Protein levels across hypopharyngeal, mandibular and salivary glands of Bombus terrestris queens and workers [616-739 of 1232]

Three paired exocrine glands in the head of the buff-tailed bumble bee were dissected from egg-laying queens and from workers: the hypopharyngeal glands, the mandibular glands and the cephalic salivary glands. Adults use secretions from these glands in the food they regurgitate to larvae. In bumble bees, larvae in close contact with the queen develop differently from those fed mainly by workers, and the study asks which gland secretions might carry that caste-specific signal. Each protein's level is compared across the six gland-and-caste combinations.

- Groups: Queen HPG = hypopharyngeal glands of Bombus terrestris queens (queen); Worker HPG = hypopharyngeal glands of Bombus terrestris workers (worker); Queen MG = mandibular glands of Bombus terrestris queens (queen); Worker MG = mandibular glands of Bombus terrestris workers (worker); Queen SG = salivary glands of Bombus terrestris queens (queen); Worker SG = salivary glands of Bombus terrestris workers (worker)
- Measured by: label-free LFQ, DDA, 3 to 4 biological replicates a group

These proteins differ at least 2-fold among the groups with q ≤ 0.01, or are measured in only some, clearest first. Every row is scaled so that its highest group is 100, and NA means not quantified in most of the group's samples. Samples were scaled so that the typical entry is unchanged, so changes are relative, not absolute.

| id | protein | Queen HPG | Worker HPG | Queen MG | Worker MG | Queen SG | Worker SG |
| --- | --- | --- | --- | --- | --- | --- | --- |
| XP_012171735.1 | prostatic acid phosphatase isoform X2 | 24 | 12 | 39 | 51 | 55 | 100 |
| XP_012174082.1 | 5'-AMP-activated protein kinase subunit beta-1 | 44 | 38 | 100 | 50 | 30 | 15 |
| XP_003395565.1 | probable maleylacetoacetate isomerase 2 | NA | NA | 100 | 29 | NA | NA |
| XP_012164897.1 | putative neutral sphingomyelinase isoform X2 | 100 | 86 | NA | NA | 9 | NA |
| XP_003402149.1 | ER membrane protein complex subunit 3 | 14 | 14 | 100 | 45 | 30 | NA |
| XP_012167832.1 | nucleoprotein TPR | 16 | 14 | 100 | 17 | NA | NA |
| XP_003393035.1 | group XV phospholipase A2 | 100 | 50 | 28 | 16 | 35 | 58 |
| XP_012167841.1 | nucleoprotein TPR | 67 | 100 | 25 | 36 | 49 | 73 |
| XP_012163791.1 | papilin isoform X3 | 61 | 65 | 82 | 100 | 69 | 16 |
| XP_003393173.1 | heat shock protein 83 | 51 | 67 | 13 | 36 | 69 | 100 |
| XP_012172505.1 | interleukin enhancer-binding factor 2 isoform X2 | 45 | 55 | NA | 10 | 76 | 100 |
| XP_003401513.1 | succinate--CoA ligase | 94 | 100 | 27 | 31 | 26 | 22 |
| XP_012174992.2 | probable enoyl-CoA hydratase, mitochondrial | 50 | 100 | 45 | 81 | 35 | 8 |
| XP_003397185.1 | calcium/calmodulin-dependent protein kinase type 1 isoform X2 | 22 | 23 | 100 | 40 | 98 | 63 |
| XP_003396967.1 | eukaryotic peptide chain release factor subunit 1 | 100 | 97 | 27 | 31 | 42 | 35 |
| XP_012167929.1 | glyoxalase domain-containing protein 4 | 62 | 100 | 15 | 25 | 25 | NA |
| XP_012165410.1 | cell growth-regulating nucleolar protein | 19 | 24 | 100 | 55 | 84 | 75 |
| XP_003399781.1 | probable pyruvate dehydrogenase E1 component subunit alpha, mitochondrial isoform X2 | 100 | 97 | 10 | 26 | 30 | 60 |
| XP_003400569.1 | proteasome subunit beta type-3 | 48 | NA | 9 | 16 | 100 | 30 |
| XP_012168292.1 | ATP-dependent 6-phosphofructokinase isoform X5 | 60 | 66 | 28 | 18 | 36 | 100 |
| XP_003398970.1 | ADP-ribosylation factor 2 | 16 | 19 | 100 | 30 | 32 | NA |
| XP_003393077.1 | guanine nucleotide-binding protein G(i) subunit alpha | 74 | 100 | 20 | 36 | 65 | 80 |
| XP_012168890.1 | NHP2-like protein 1 | 19 | 26 | 67 | 35 | 89 | 100 |
| XP_003397544.1 | 39S ribosomal protein L44, mitochondrial | 84 | 100 | 41 | 32 | 25 | NA |
| XP_020720261.1 | U6 snRNA-associated Sm-like protein LSm4 | 27 | 11 | 100 | 27 | 27 | 37 |
| XP_003401990.1 | extended synaptotagmin-2 isoform X2 | 13 | 28 | 46 | 74 | 73 | 100 |
| XP_012163341.1 | stromal membrane-associated protein 1 | 87 | 100 | 43 | 28 | 16 | 24 |
| XP_003400227.1 | 116 kDa U5 small nuclear ribonucleoprotein component | 55 | 100 | NA | 16 | NA | NA |
| XP_003392985.1 | prefoldin subunit 3 | 17 | 27 | 12 | 43 | 37 | 100 |
| XP_003398377.1 | proteasome inhibitor PI31 subunit | 85 | 77 | 70 | 100 | 32 | 21 |
| XP_003398068.1 | 60S ribosomal protein L8 | 21 | 26 | 37 | 26 | 100 | 81 |
| XP_003402984.1 | dihydrolipoyllysine-residue acetyltransferase component of pyruvate dehydrogenase complex, mitochondrial | 100 | 85 | 26 | 94 | 26 | 33 |
| XP_012163973.1 | putative cysteine proteinase CG12163 | 71 | 50 | 100 | 74 | 17 | 74 |
| XP_012169235.1 | conserved oligomeric Golgi complex subunit 2 | 36 | 16 | 100 | 36 | 33 | 21 |
| XP_003398447.1 | probable N-acetyltransferase san | 66 | 100 | 21 | 38 | 46 | 64 |
| XP_012173777.1 | soma ferritin | 100 | 78 | 88 | 69 | 27 | 17 |
| XP_003392933.1 | isocitrate dehydrogenase | 45 | 100 | 18 | 38 | 66 | 85 |
| XP_003393865.1 | programmed cell death protein 6 isoform X2 | 30 | 20 | 75 | 19 | 100 | 46 |
| XP_012167103.1 | transmembrane emp24 domain-containing protein isoform X2 | 59 | 74 | 24 | 18 | 63 | 100 |
| XP_003395535.1 | ras-related protein Rab-1A | 23 | 30 | 74 | 100 | 28 | 13 |
| XP_003393658.1 | translocation protein SEC63 homolog | 27 | 14 | 100 | 31 | 22 | NA |
| XP_012174106.1 | 5'-AMP-activated protein kinase subunit beta-1 | 15 | 27 | 34 | 65 | 100 | 85 |
| XP_003400396.1 | glutamate dehydrogenase, mitochondrial | 16 | NA | NA | 15 | 66 | 100 |
| XP_003393391.1 | cytochrome P450 9e2 | 36 | 40 | 41 | 100 | 26 | 29 |
| XP_012173827.2 | histone-lysine N-methyltransferase SETMAR | 26 | 38 | 50 | 100 | 67 | 79 |
| XP_012171276.1 | chloride intracellular channel exc-4 | 100 | 89 | 15 | 71 | 43 | NA |
| XP_003396609.1 | selenoprotein F | 16 | 7 | 100 | 10 | 14 | 21 |
| XP_003397497.1 | importin subunit alpha-3 isoform X2 | 92 | 100 | 89 | 87 | 53 | 22 |
| XP_020721034.1 | ubiquitin-conjugating enzyme E2 L3 isoform X2 | 100 | 86 | 30 | 20 | 23 | 28 |
| XP_003402170.1 | uncharacterized protein LOC100649604 isoform X2 | 100 | 96 | 29 | 30 | 43 | 30 |
| XP_003393879.1 | programmed cell death protein 6 isoform X2 | 97 | 100 | 31 | 22 | 45 | 51 |
| XP_020718305.1 | uncharacterized protein LOC100642686 isoform X4 | 100 | 41 | 22 | 9 | NA | NA |
| XP_003393509.2 | probable small nuclear ribonucleoprotein Sm D2 | 100 | 90 | 31 | 17 | 27 | 20 |
| XP_012168045.1 | 15-hydroxyprostaglandin dehydrogenase | 96 | 100 | 40 | 55 | NA | NA |
| XP_003399941.1 | fasciclin-3 isoform X2 | 22 | 12 | NA | NA | 100 | 35 |
| XP_012173007.1 | phospholipase A-2-activating protein | 22 | 20 | 100 | 38 | 68 | 52 |
| XP_012176431.1 | 6-pyruvoyl tetrahydrobiopterin synthase isoform X2 | 30 | 29 | 100 | 76 | 79 | 89 |
| XP_012164025.1 | RNA-binding protein Nova-1 isoform X2 | 11 | 11 | 100 | 25 | 24 | NA |
| XP_012176144.1 | spectrin alpha chain isoform X2 | 87 | 100 | 66 | 100 | 65 | 17 |
| XP_003396331.1 | actin-interacting protein 1 isoform X2 | 48 | 100 | 22 | 30 | 48 | 66 |
| XP_003400546.1 | actin-like protein 6B | 85 | 100 | 26 | 32 | 37 | 53 |
| XP_003398714.1 | 60S ribosomal protein L17 | 62 | 71 | 100 | 72 | 19 | NA |
| XP_012173937.1 | ras-related protein Rab-35 isoform X2 | 22 | 29 | 42 | 43 | 97 | 100 |
| XP_003392863.1 | selT-like protein | 30 | 26 | 39 | 42 | 95 | 100 |
| XP_012173052.1 | NADH dehydrogenase [ubiquinone] 1 alpha subcomplex assembly factor 3 | 100 | 82 | 20 | 20 | 19 | NA |
| XP_012167178.1 | spermine synthase | 16 | 21 | 25 | 29 | 71 | 100 |
| XP_012174450.1 | GMP reductase 1 isoform X2 | 95 | 100 | 65 | 32 | 40 | 22 |
| XP_003403223.2 | twinfilin | 45 | 35 | 100 | 80 | 20 | NA |
| XP_012176250.1 | torsin-1A isoform X1 | NA | NA | NA | 10 | 100 | NA |
| XP_012173750.1 | drebrin-like protein | 31 | 21 | 100 | 59 | 52 | 69 |
| XP_012173765.1 | protein SET isoform X2 | 33 | 26 | 100 | 58 | 21 | 22 |
| XP_012170889.1 | protein argonaute-2 | NA | NA | NA | 10 | 100 | NA |
| XP_020723340.1 | myb-like protein X | 74 | 100 | 86 | 77 | 18 | 13 |
| XP_012172479.1 | probable proline--tRNA ligase, mitochondrial isoform X1 | NA | NA | 100 | NA | NA | 19 |
| XP_003393098.1 | protein lethal(2)essential for life | 59 | 100 | 24 | 30 | 43 | 52 |
| XP_003397717.1 | peroxiredoxin-6 | 48 | 100 | NA | 20 | NA | NA |
| XP_020724078.1 | vesicle-associated membrane protein 7 | 15 | 24 | 100 | 43 | 37 | NA |
| XP_003398042.1 | circadian clock-controlled protein | 73 | 100 | 29 | 36 | 30 | 37 |
| XP_003395707.1 | dolichyl-diphosphooligosaccharide--protein glycosyltransferase subunit STT3B | 98 | 100 | 28 | 24 | 41 | 86 |
| XP_003402232.1 | fibrillin-1 | 18 | 17 | 100 | 29 | 44 | NA |
| XP_003400899.1 | probable leucine--tRNA ligase, mitochondrial | NA | NA | 100 | 16 | 17 | NA |
| XP_012174198.1 | clathrin heavy chain | 77 | 100 | 19 | NA | NA | NA |
| XP_012166021.1 | N-alpha-acetyltransferase 11 | 100 | 60 | 57 | 17 | 18 | 16 |
| XP_003393626.1 | ATP synthase subunit b, mitochondrial | 38 | 18 | 100 | 40 | 37 | NA |
| XP_003395466.1 | protein SEC13 homolog | 49 | 31 | 18 | 26 | 100 | NA |
| XP_020720076.1 | uncharacterized protein LOC100643735 | 100 | 85 | 83 | 67 | 41 | 29 |
| XP_020718863.1 | replication protein A 70 kDa DNA-binding subunit isoform X2 | 100 | 37 | 60 | 28 | 23 | 10 |
| XP_012165432.1 | NADH dehydrogenase [ubiquinone] 1 beta subcomplex subunit 11, mitochondrial | 99 | 100 | 32 | 23 | 51 | 76 |
| XP_012165907.1 | uncharacterized protein LOC105665627 | 98 | 100 | 39 | 50 | 24 | NA |
| XP_012167446.1 | glycogen synthase kinase-3 beta isoform X8 | 100 | 53 | 83 | 71 | 33 | 22 |
| XP_003397981.1 | phosphopantothenoylcysteine decarboxylase isoform X1 | 40 | 31 | 100 | 40 | 38 | 19 |
| XP_012171352.1 | contactin | 47 | 33 | 100 | 83 | 35 | 19 |
| XP_003396849.1 | probable 28S ribosomal protein S23, mitochondrial | NA | NA | 21 | 27 | 58 | 100 |
| XP_003401519.1 | farnesol dehydrogenase | 25 | 23 | 100 | 33 | 94 | 79 |
| XP_003397253.1 | eukaryotic translation initiation factor 3 subunit H | 26 | 34 | 40 | 100 | 13 | NA |
| XP_012168074.1 | 60S ribosomal protein L30 | 54 | 27 | 39 | 10 | 100 | NA |
| XP_003401931.1 | ras-related protein Rac1 | 37 | 29 | 37 | 21 | 85 | 100 |
| XP_003399313.1 | FAS-associated factor 2 | 100 | 70 | 16 | NA | NA | NA |
| XP_020723142.1 | single-stranded DNA-binding protein, mitochondrial | NA | NA | 100 | NA | 17 | NA |
| XP_003401929.1 | endoplasmin | 40 | 24 | 100 | 76 | 37 | NA |
| XP_003400808.1 | 40S ribosomal protein SA | 36 | 28 | 100 | 73 | 54 | 38 |
| XP_003394624.1 | clustered mitochondria protein homolog | 87 | 100 | 29 | 53 | 38 | NA |
| XP_003399723.1 | integrin alpha-PS1 isoform X2 | 100 | 82 | 24 | 81 | 25 | NA |
| XP_003401409.1 | WD40 repeat-containing protein SMU1 | 100 | 97 | 38 | 32 | 36 | 22 |
| XP_003398513.1 | dihydropyrimidine dehydrogenase | 27 | 40 | 53 | 100 | 33 | 18 |
| XP_003395808.1 | complement component 1 Q subcomponent-binding protein, mitochondrial | 69 | 100 | 29 | 44 | 53 | 61 |
| XP_012176159.1 | delta-aminolevulinic acid dehydratase isoform X2 | 19 | 27 | 73 | 100 | 18 | NA |
| XP_012175372.1 | 39S ribosomal protein L37, mitochondrial | 100 | 79 | 18 | 56 | NA | NA |
| XP_003397233.1 | malate dehydrogenase, mitochondrial | 100 | 54 | 61 | 24 | 20 | NA |
| XP_012166076.1 | inositol monophosphatase 1 | 100 | 75 | NA | 32 | 17 | NA |
| XP_012164343.1 | 39S ribosomal protein L17, mitochondrial | 100 | 94 | 89 | 32 | 48 | 19 |
| XP_012164907.1 | thioredoxin-2 | 21 | 18 | 35 | 30 | 74 | 100 |
| XP_003403073.1 | dynein light chain 2, cytoplasmic | 32 | 26 | 39 | 28 | 79 | 100 |
| XP_012166785.1 | N-acetylgalactosaminyltransferase 7 | 65 | 100 | 30 | 37 | 50 | 53 |
| XP_012170063.1 | aldose 1-epimerase isoform X2 | 78 | 100 | 36 | 30 | 40 | 48 |
| XP_012166340.2 | sister chromatid cohesion protein PDS5 homolog B isoform X4 | 94 | 100 | 32 | 12 | 47 | 37 |
| XP_003393124.1 | eukaryotic translation initiation factor 6 | 100 | 40 | 37 | 12 | 28 | 35 |
| XP_003402977.1 | heat shock protein beta-1 isoform X2 | 21 | NA | 100 | 61 | 15 | NA |
| XP_012176249.1 | cytochrome b5-like isoform X1 | 18 | 34 | NA | NA | 100 | NA |
| XP_012164696.1 | alpha-glucosidase | 20 | NA | 50 | 53 | 100 | NA |
| XP_020723820.1 | uncharacterized protein LOC100645109 isoform X2 | 35 | 22 | 100 | 39 | 68 | 18 |
| XP_020723067.1 | ribonuclease Z, mitochondrial isoform X3 | 23 | 26 | 100 | 41 | 59 | 29 |
| XP_012165405.1 | cell growth-regulating nucleolar protein | 14 | 32 | NA | 29 | 44 | 100 |
| XP_003402028.1 | serine/threonine-protein phosphatase 4 catalytic subunit | 100 | 37 | 34 | 34 | 21 | NA |